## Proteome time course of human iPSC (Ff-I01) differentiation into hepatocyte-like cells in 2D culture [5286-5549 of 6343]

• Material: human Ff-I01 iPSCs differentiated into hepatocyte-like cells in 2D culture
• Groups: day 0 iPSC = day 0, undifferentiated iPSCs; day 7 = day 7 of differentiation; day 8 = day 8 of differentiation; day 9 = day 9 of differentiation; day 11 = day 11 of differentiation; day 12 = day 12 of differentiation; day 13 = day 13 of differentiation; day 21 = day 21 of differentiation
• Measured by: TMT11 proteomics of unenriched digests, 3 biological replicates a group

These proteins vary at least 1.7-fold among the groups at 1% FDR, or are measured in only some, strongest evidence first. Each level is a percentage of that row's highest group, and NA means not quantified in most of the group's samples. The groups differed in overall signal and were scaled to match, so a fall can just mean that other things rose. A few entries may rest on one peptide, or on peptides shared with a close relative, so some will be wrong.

gene	protein name	day 0 iPSC	day 7	day 8	day 9	day 11	day 12	day 13	day 21
MGRN1	E3 ubiquitin-protein ligase MGRN1	51	68	69	70	88	100	100	90
FKRP	Ribitol 5-phosphate transferase FKRP	39	91	91	88	70	79	79	100
STAG1	Cohesin subunit SA-1	65	82	70	72	93	100	90	44
NUP50	Nuclear pore complex protein Nup50	94	100	84	79	74	55	60	63
GOLGA7	Golgin subfamily A member 7	48	85	83	86	85	100	100	88
KIFAP3	Kinesin-associated protein 3	68	87	100	94	66	69	53	47
KLHDC3	Kelch domain-containing protein 3	100	56	70	63	55	49	43	45
NAPG	Gamma-soluble NSF attachment protein	63	53	53	55	52	58	63	100
PARD6B	Partitioning defective 6 homolog beta	49	66	63	57	82	90	100	82
ZSCAN18	Zinc finger and SCAN domain-containing protein 18	57	100	80	87	68	55	51	47
SARS1	Serine--tRNA ligase, cytoplasmic	92	62	57	59	48	52	47	100
NDUFA3	NADH dehydrogenase [ubiquinone] 1 alpha subcomplex subunit 3	48	58	56	49	59	65	84	100
THUMPD1	THUMP domain-containing protein 1	99	100	73	76	67	58	48	36
PSMA5	Proteasome subunit alpha type-5	100	51	45	51	50	40	39	47
ALPK3	Alpha-protein kinase 3	42	50	94	100	89	73	71	80
ARRDC1	Arrestin domain-containing protein 1	46	58	63	62	58	54	67	100
HOMER3	Homer protein homolog 3	69	52	59	72	100	99	87	39
FAIM	Fas apoptotic inhibitory molecule 1	58	100	83	85	58	49	48	47
ACTBL2	Beta-actin-like protein 2	43	54	47	47	53	64	77	100
KRIT1	Krev interaction trapped protein 1	47	65	79	78	86	100	97	61
SERAC1	Protein SERAC1	26	100	68	61	47	54	67	80
KBTBD11	Kelch repeat and BTB domain-containing protein 11	55	63	62	71	86	85	100	93
ACP1	Low molecular weight phosphotyrosine protein phosphatase	100	46	50	50	43	40	42	66
ASAP1	Arf-GAP with SH3 domain, ANK repeat and PH domain-containing protein 1	76	44	52	65	74	90	100	56
NOL8	Nucleolar protein 8	45	100	90	65	61	63	60	47
PIP4K2B	Phosphatidylinositol 5-phosphate 4-kinase type-2 beta	100	59	54	65	78	90	99	66
PPA1	Inorganic pyrophosphatase	100	45	38	42	39	47	54	82
RRP1	Ribosomal RNA processing protein 1 homolog A	76	100	98	85	72	66	64	44
HARS1	Histidine--tRNA ligase, cytoplasmic	100	41	34	46	49	48	47	61
COPS4	COP9 signalosome complex subunit 4	100	61	54	63	58	57	45	41
RAC1	Ras-related C3 botulinum toxin substrate 1	51	68	70	73	72	89	96	100
NAB1	NGFI-A-binding protein 1	100	30	47	56	53	60	55	33
MAP1LC3A	Microtubule-associated protein 1 light chain 3 alpha	94	100	85	65	47	43	46	67
IWS1	Protein IWS1 homolog	63	100	85	71	74	68	62	52
HERC1	Probable E3 ubiquitin-protein ligase HERC1	100	41	55	57	69	72	73	70
BLOC1S2	Biogenesis of lysosome-related organelles complex 1 subunit 2	53	64	68	72	84	94	95	100
OXLD1	Oxidoreductase-like domain-containing protein 1	43	57	56	43	48	58	64	100
KIAA1191	Putative monooxygenase p33MONOX	54	61	52	41	55	81	100	70
DDX21	Nucleolar RNA helicase 2	87	99	100	87	75	66	46	42
CORO1B	Coronin-1B	46	45	46	59	53	53	51	100
INTS7	Integrator complex subunit 7	47	58	59	60	62	68	73	100
ANKRD11	Ankyrin repeat domain-containing protein 11	77	90	78	85	100	86	89	51
FMC1	Protein FMC1 homolog	75	74	64	47	51	61	76	100
C9JYP6		49	91	100	78	58	41	50	46
DHX34	Probable ATP-dependent RNA helicase DHX34	69	100	94	92	72	63	59	54
RIOK3	Serine/threonine-protein kinase RIO3	39	100	94	67	63	70	67	54
WWP1	NEDD4-like E3 ubiquitin-protein ligase WWP1	100	64	49	64	50	56	56	31
PRKD2	Serine/threonine-protein kinase D2	100	84	82	84	63	60	49	72
CHPF	Chondroitin sulfate synthase 2	43	100	89	75	74	83	90	66
MAPK15	Mitogen-activated protein kinase 15	73	46	46	62	70	78	82	100
BORCS7	BLOC-1-related complex subunit 7	45	63	63	62	71	81	86	100
TPD52L1	Tumor protein D53	51	42	52	46	58	61	60	100
SURF2	Surfeit locus protein 2	100	71	53	41	39	34	34	37
GKAP1	G kinase-anchoring protein 1	64	75	87	100	99	90	67	38
AP3S1	AP-3 complex subunit sigma-1	75	48	53	63	69	71	73	100
PDXP	Chronophin	100	44	45	51	42	49	49	56
RBM27	RNA-binding protein 27	75	100	95	76	74	61	66	51
DAZAP1	DAZ-associated protein 1	100	72	54	57	60	59	69	58
SPAG5	Sperm-associated antigen 5	100	44	40	47	47	63	83	61
DPM3	Dolichol-phosphate mannosyltransferase subunit 3	45	97	99	81	77	88	91	100
USP15	Ubiquitin carboxyl-terminal hydrolase 15	100	46	47	56	53	57	48	78
DNAJC8	DnaJ homolog subfamily C member 8	98	100	84	100	90	66	59	42
PPP1R21	Protein phosphatase 1 regulatory subunit 21	83	53	53	59	81	74	92	100
PTPN12	Tyrosine-protein phosphatase non-receptor type 12	100	63	67	61	51	54	46	44
MADD	MAP kinase-activating death domain protein	100	54	58	48	51	69	59	62
APAF1	Apoptotic protease-activating factor 1	39	33	35	42	48	62	58	100
EIF1AX	Eukaryotic translation initiation factor 1A, X-chromosomal	100	74	68	82	73	63	54	48
DGCR2	Integral membrane protein DGCR2/IDD	36	56	65	63	79	78	100	77
YTHDC2	3'-5' RNA helicase YTHDC2	100	49	53	50	50	54	44	78
PDCD6IP	Programmed cell death 6-interacting protein	100	49	60	56	46	59	53	97
CELSR3	Cadherin EGF LAG seven-pass G-type receptor 3	30	84	78	82	81	100	78	30
MTERF3	Transcription termination factor 3, mitochondrial	100	70	68	57	64	64	65	45
PRRC2C	Protein PRRC2C	100	60	59	77	87	84	78	52
PNPO	Pyridoxine-5'-phosphate oxidase	86	44	48	52	47	47	53	100
ZFP36L1	mRNA decay activator protein ZFP36L1	89	100	76	67	53	50	45	49
LSM2	U6 snRNA-associated Sm-like protein LSm2	100	85	81	84	73	60	56	48
KIF2A	Kinesin-like protein KIF2A	93	98	100	96	78	70	52	50
TYW3	tRNA wybutosine-synthesizing protein 3 homolog	100	36	37	38	31	29	30	29
HIBCH	3-hydroxyisobutyryl-CoA hydrolase, mitochondrial	65	54	61	63	82	85	100	95
PUS10	tRNA pseudouridine synthase Pus10	44	100	85	82	80	71	90	99
MAU2	MAU2 chromatid cohesion factor homolog	80	98	100	98	82	66	70	42
RBM28	RNA-binding protein 28	37	83	100	99	76	85	63	44
GNL1	Guanine nucleotide-binding protein-like 1	100	74	83	80	62	61	48	43
PDK3	[Pyruvate dehydrogenase (acetyl-transferring)] kinase isozyme 3, mitochondrial	74	48	61	52	76	92	100	57
RPS9	Small ribosomal subunit protein uS4	100	33	55	68	61	67	49	73
ATP5F1C	ATP synthase F(1) complex subunit gamma, mitochondrial	52	61	65	57	74	88	92	100
SEC23B	Protein transport protein Sec23B	68	43	47	53	54	62	65	100
USP46	Ubiquitin carboxyl-terminal hydrolase 46	56	57	57	65	65	78	89	100
RAPGEF2	Rap guanine nucleotide exchange factor 2	57	60	62	64	89	100	92	60
RNF214	RING finger protein 214	100	51	50	64	67	61	58	45
FHIP1A	FHF complex subunit HOOK-interacting protein 1A	100	49	65	59	73	92	91	78
PDCD11	Protein RRP5 homolog	68	80	96	97	84	100	76	38
HACL1	2-hydroxyacyl-CoA lyase 1	100	73	77	39	44	60	64	91
RPL36AL	Ribosomal protein eL42-like	55	39	49	50	70	81	65	100
NDUFV2	NADH dehydrogenase [ubiquinone] flavoprotein 2, mitochondrial	43	60	62	47	57	66	80	100
MIX23	Protein MIX23	43	63	53	44	62	65	84	100
DNAJB2	DnaJ homolog subfamily B member 2	50	48	43	43	45	47	47	100
CHKA	Choline kinase alpha	73	44	57	66	76	91	83	100
VPS11	Vacuolar protein sorting-associated protein 11 homolog	62	57	61	76	70	74	78	100
TOX4	TOX high mobility group box family member 4	51	100	79	72	57	57	63	52
RPL5	Large ribosomal subunit protein uL18	95	41	62	63	64	68	60	100
KIFBP	KIF-binding protein	100	64	67	65	48	49	51	90
MAP1S	Microtubule-associated protein 1S	100	76	86	92	76	62	48	46
FYTTD1	UAP56-interacting factor	36	77	86	100	96	100	68	50
TMEM128	Transmembrane protein 128	43	100	87	82	82	82	70	60
PPP2CB	Serine/threonine-protein phosphatase 2A catalytic subunit beta isoform	100	57	65	51	40	36	29	33
AFDN	Afadin	62	60	54	54	64	79	84	100
CHCHD6	MICOS complex subunit MIC25	44	61	65	68	82	91	100	59
RPL31	Large ribosomal subunit protein eL31	74	40	57	60	68	75	59	100
WDR55	WD repeat-containing protein 55	44	71	66	59	64	64	72	100
TFB2M	Dimethyladenosine transferase 2, mitochondrial	49	57	56	43	58	90	99	100
CNOT2	CCR4-NOT transcription complex subunit 2	100	52	50	64	76	70	74	56
WDR44	WD repeat-containing protein 44	100	66	58	54	44	46	41	47
TCTN3	Tectonic-3	51	100	99	83	79	80	73	41
ABT1	Activator of basal transcription 1	75	100	83	87	68	66	58	46
LONP2	Lon protease homolog 2, peroxisomal	39	100	73	43	33	40	43	64
CCNB3	G2/mitotic-specific cyclin-B3	77	85	100	98	81	74	55	48
MED27	Mediator of RNA polymerase II transcription subunit 27	99	94	100	99	84	74	71	54
BABAM2	BRISC and BRCA1-A complex member 2	100	72	71	68	59	55	57	52
NUDCD3	NudC domain-containing protein 3	100	51	45	59	57	55	48	40
PUS7L	Pseudouridylate synthase PUS7L	100	57	62	59	63	65	51	35
NABP2	SOSS complex subunit B1	65	100	80	78	63	54	56	50
TAB1	TGF-beta-activated kinase 1 and MAP3K7-binding protein 1	100	54	52	60	55	54	52	72
TSPAN18	Tetraspanin	39	62	62	67	79	81	100	58
PRDM10	PR domain zinc finger protein 10	49	100	98	82	85	78	65	63
APBB2	Amyloid beta A4 precursor protein-binding family B member 2	48	51	45	39	48	60	100	48
ZNF428	Zinc finger protein 428	100	97	91	90	88	87	78	39
COX6C	Cytochrome c oxidase subunit 6C	34	84	82	57	57	77	77	100
AP1M2	AP-1 complex subunit mu-2	66	46	61	75	78	56	48	100
UCK1	Uridine-cytidine kinase 1	88	67	68	70	48	48	46	100
CACHD1	VWFA and cache domain-containing protein 1	40	43	38	46	100	87	67	48
EEF1A1	Elongation factor 1-alpha 1	100	54	53	53	48	49	46	74
FAM136A	Protein FAM136A	43	83	80	68	79	80	98	100
WASL	Actin nucleation-promoting factor WASL	62	47	45	57	64	84	83	100
ENAH	Protein enabled homolog	100	54	41	53	52	57	66	64
FBXO38	F-box only protein 38	52	100	98	97	82	92	78	55
RALBP1	RalA-binding protein 1	100	73	76	89	71	71	63	53
TRAPPC6A	Trafficking protein particle complex subunit 6A	100	43	55	68	59	57	41	41
STX18	Syntaxin-18	41	54	69	64	70	76	69	100
SF3B4	Splicing factor 3B subunit 4	92	100	87	87	74	72	68	55
GLT8D1	Glycosyltransferase 8 domain-containing protein 1	40	89	100	72	60	68	81	44
TESK2	Dual specificity testis-specific protein kinase 2	51	49	45	54	63	97	100	92
CHST12	Carbohydrate sulfotransferase 12	41	87	100	81	84	85	95	68
GPX4	Glutathione peroxidase	71	58	52	48	56	67	79	100
MT-ND6	NADH-ubiquinone oxidoreductase chain 6	42	58	51	47	51	65	77	100
GIPC1	PDZ domain-containing protein GIPC1	63	62	59	51	50	52	55	100
URB2	Unhealthy ribosome biogenesis protein 2 homolog	89	100	94	78	71	64	62	51
STUB1	E3 ubiquitin-protein ligase CHIP	54	69	74	73	65	68	76	100
INTS3	Integrator complex subunit 3	96	100	96	91	79	70	69	55
THG1L	Probable tRNA(His) guanylyltransferase	100	56	51	53	48	48	47	59
SERINC5	Serine incorporator 5	55	86	99	100	57	52	49	31
HSD17B10	3-hydroxyacyl-CoA dehydrogenase type-2	50	62	66	60	76	84	100	82
PTRHD1	Putative peptidyl-tRNA hydrolase PTRHD1	96	59	55	57	46	47	56	100
RPL37A	60S ribosomal protein L37a	93	44	57	62	74	79	63	100
COPS5	COP9 signalosome complex subunit 5	100	48	41	50	42	49	39	39
PPP2R2A	Serine/threonine-protein phosphatase 2A 55 kDa regulatory subunit B alpha isoform	100	68	63	67	52	52	42	44
PLEKHA3	Pleckstrin homology domain-containing family A member 3	42	100	83	83	62	63	67	67
PREX1	Phosphatidylinositol 3,4,5-trisphosphate-dependent Rac exchanger 1 protein	100	58	66	57	50	67	55	33
SYNJ2BP	Synaptojanin-2-binding protein	44	80	94	72	75	88	90	100
SREK1	Splicing regulatory glutamine/lysine-rich protein 1	100	87	74	98	81	73	71	51
CDK13	Cyclin-dependent kinase 13	66	100	96	91	87	79	76	55
C14orf119	Uncharacterized protein C14orf119	100	61	60	60	66	52	44	51
AK2	Adenylate kinase 2, mitochondrial	44	62	54	48	61	65	81	100
IP6K1	Inositol hexakisphosphate kinase 1	58	47	46	56	47	56	66	100
PIP4P1	Type 1 phosphatidylinositol 4,5-bisphosphate 4-phosphatase	44	75	68	76	77	97	100	98
STRN3	Striatin-3	93	100	96	78	60	57	61	67
AASDHPPT	L-aminoadipate-semialdehyde dehydrogenase-phosphopantetheinyl transferase	100	61	53	54	39	36	33	40
BARGIN	Bargin	100	50	48	43	47	44	48	61
SFXN2	Sideroflexin-2	54	47	65	56	78	72	92	100
MALSU1	Mitochondrial assembly of ribosomal large subunit protein 1	71	63	36	41	57	60	100	76
PI4K2A	Phosphatidylinositol 4-kinase type 2-alpha	49	67	77	72	67	90	100	97
MRPS15	Small ribosomal subunit protein uS15m	56	41	52	60	69	89	85	100
CNTNAP1	Contactin-associated protein 1	43	81	97	100	90	61	56	84
RTN4IP1	NAD(P)H oxidoreductase RTN4IP1, mitochondrial	100	55	55	47	56	54	53	83
SENP6	Sentrin-specific protease 6	100	61	69	68	74	63	62	41
TP53BP2	Apoptosis-stimulating of p53 protein 2	72	100	84	68	65	54	57	59
TARBP2	RISC-loading complex subunit TARBP2	100	48	55	52	48	51	55	55
H0Y980	Uncharacterized protein	100	50	53	59	50	46	47	44
RHBDD1	Rhomboid-related protein 4	36	84	92	66	70	84	94	100
LYPLAL1	Lysophospholipase-like protein 1	82	49	60	74	85	94	100	75
EPHA1	Ephrin type-A receptor 1	100	41	55	38	52	64	61	55
IRGQ	Immunity-related GTPase family Q protein	100	52	38	44	41	42	44	43
EIF3J	Eukaryotic translation initiation factor 3 subunit J	100	45	40	63	65	71	64	73
ABL2	Tyrosine-protein kinase ABL2	100	45	51	52	54	55	44	38
RFK	Riboflavin kinase	65	61	53	38	37	44	60	100
EML4	Echinoderm microtubule-associated protein-like 4	100	52	52	59	75	83	80	97
GYG2	Glycogenin-2	70	49	39	53	61	68	80	100
MED16	Mediator of RNA polymerase II transcription subunit 16	92	100	97	98	77	71	70	56
TXNDC12	Thioredoxin domain-containing protein 12	46	100	89	81	77	77	80	60
MTAP	S-methyl-5-thioadenosine phosphorylase	100	61	58	62	53	41	40	47
HNRNPF	Heterogeneous nuclear ribonucleoprotein F	71	100	80	88	71	67	73	52
ABHD13	Protein ABHD13	45	57	65	57	71	76	88	100
RTN4	Reticulon-4	61	100	87	73	49	48	43	77
INTS10	Integrator complex subunit 10	66	100	97	93	83	72	69	57
DDX11	ATP-dependent DNA helicase DDX11	100	50	65	70	51	42	50	53
LENG1	Leukocyte receptor cluster member 1	53	100	69	62	52	50	56	66
UBR3	E3 ubiquitin-protein ligase UBR3	100	44	44	55	58	63	61	72
TIMM9	Mitochondrial import inner membrane translocase subunit Tim9	43	67	63	54	63	69	73	100
NUP214	Nuclear pore complex protein Nup214	90	100	83	71	67	63	67	54
HDAC6	Histone deacetylase 6	51	47	54	58	71	78	72	100
RPS25	Small ribosomal subunit protein eS25	100	47	64	69	65	66	49	66
VWA5A	von Willebrand factor A domain-containing protein 5A	74	49	76	100	97	73	51	35
CDC27	Cell division cycle protein 27 homolog	100	41	42	45	49	48	41	49
PPP1R8	Nuclear inhibitor of protein phosphatase 1	93	100	83	100	89	82	79	51
NDUFS7	NADH dehydrogenase [ubiquinone] iron-sulfur protein 7, mitochondrial	53	51	52	47	58	69	75	100
RAPGEF1	Rap guanine nucleotide exchange factor 1	79	40	49	66	100	93	93	56
MSTO1	Protein misato homolog 1	100	41	46	52	48	55	53	82
GLOD4	Glyoxalase domain-containing protein 4	100	36	34	46	48	47	50	55
PCDH1	Protocadherin-1	65	100	98	82	50	50	48	47
MEAK7	MTOR-associated protein MEAK7	65	45	48	65	60	72	83	100
WIPF2	WAS/WASL-interacting protein family member 2	69	51	47	49	60	65	73	100
CDK7	Cyclin-dependent kinase 7	74	100	89	83	75	70	75	53
ZNF652	Zinc finger protein 652	40	56	63	61	83	100	75	45
GORAB	RAB6-interacting golgin	69	45	50	48	50	54	59	100
CSPP1	Centrosome and spindle pole-associated protein 1	40	47	59	77	100	74	66	38
TMED3	Transmembrane emp24 domain-containing protein 3	49	73	67	70	77	81	88	100
GIT1	ARF GTPase-activating protein GIT1	100	49	52	62	60	58	50	53
CENPB	Major centromere autoantigen B	50	100	98	78	80	66	65	49
H3C1	Histone H3.1	40	67	67	90	100	97	53	47
C1QBP	Complement component 1 Q subcomponent-binding protein, mitochondrial	100	70	59	47	60	59	69	66
CAPNS1	Calpain small subunit 1	58	40	35	49	42	53	51	100
FLOT1	Flotillin-1	47	72	91	72	82	87	94	100
SDSL	Serine dehydratase-like	100	43	41	51	43	39	41	44
BLM	Bloom syndrome protein	100	59	61	61	59	44	44	53
TRIR	Telomerase RNA component interacting RNase	100	83	53	54	58	53	50	40
OTULINL	Inactive ubiquitin thioesterase OTULINL	40	75	73	71	37	35	33	100
PCIF1	mRNA (2'-O-methyladenosine-N(6)-)-methyltransferase	100	53	50	50	55	46	46	40
RBM5	RNA-binding protein 5	63	100	89	84	72	65	70	49
UBE2N	Ubiquitin-conjugating enzyme E2 N	100	44	35	47	39	33	35	40
SLC25A11	Mitochondrial 2-oxoglutarate/malate carrier protein	45	52	61	50	66	76	91	100
ASCC3	Activating signal cointegrator 1 complex subunit 3	100	54	63	72	71	74	64	97
TADA2B	Transcriptional adapter 2-beta	36	67	100	82	92	94	85	93
NKAP	NF-kappa-B-activating protein	51	100	88	78	63	64	69	42
DGKK	Diacylglycerol kinase kappa	62	35	56	73	89	84	100	34
NEK9	Serine/threonine-protein kinase Nek9	100	46	54	58	61	71	58	49
CMC1	COX assembly mitochondrial protein homolog	42	64	58	62	60	74	70	100
TNK1	Non-receptor tyrosine-protein kinase TNK1	46	94	100	98	57	52	39	61
ACTR3	Actin-related protein 3	56	77	75	69	66	68	77	100
PXYLP1	2-phosphoxylose phosphatase 1	44	70	64	60	82	100	90	54
TUBGCP3	Gamma-tubulin complex component 3	100	57	57	61	66	63	51	54
GPRIN1	G protein-regulated inducer of neurite outgrowth 1	91	100	91	78	50	43	43	48
DBNL	Drebrin-like protein	70	52	45	50	53	54	59	100
NDUFAF6	NADH dehydrogenase (ubiquinone) complex I, assembly factor 6	51	60	58	50	53	58	71	100
CYB5R4	Cytochrome b5 reductase 4	100	65	66	52	58	48	57	41
TRAF4	TNF receptor-associated factor 4	45	99	83	87	73	86	89	100
UQCRC2	Cytochrome b-c1 complex subunit 2, mitochondrial	54	54	59	52	64	70	84	100
PKN1	Serine/threonine-protein kinase N1	100	66	67	59	53	52	49	55
RIT1	GTP-binding protein Rit1	41	47	71	78	92	100	82	71
STRADA	STE20-related kinase adapter protein alpha	100	66	76	68	66	52	41	45
ADI1	Acireductone dioxygenase	90	66	64	63	46	46	50	100
YAP1	Transcriptional coactivator YAP1	83	77	73	100	71	80	65	42
MPP1	55 kDa erythrocyte membrane protein	37	51	51	58	65	75	100	85
WASF2	Actin-binding protein WASF2	73	45	51	58	58	63	61	100
FTSJ3	pre-rRNA 2'-O-ribose RNA methyltransferase FTSJ3	61	92	100	73	53	52	54	45
RPL36	Large ribosomal subunit protein eL36	100	42	64	63	64	65	57	96
C8orf33	UPF0488 protein C8orf33	88	86	97	88	90	100	69	39
CKAP5	Cytoskeleton-associated protein 5	100	52	67	73	74	85	62	72
CNPY3	Protein canopy homolog 3	49	74	61	49	56	52	63	100
CD276	CD276 antigen	48	46	54	56	73	100	96	50
EXTL2	Exostosin-like 2	62	65	61	64	78	80	100	52
PSMC5	26S proteasome regulatory subunit 8	100	78	72	71	64	55	53	66
YWHAH	14-3-3 protein eta	100	49	42	53	46	48	53	60
TAF1	Transcription initiation factor TFIID subunit 1	46	100	90	91	80	68	63	50
RPL38	Large ribosomal subunit protein eL38	100	66	60	50	54	45	45	70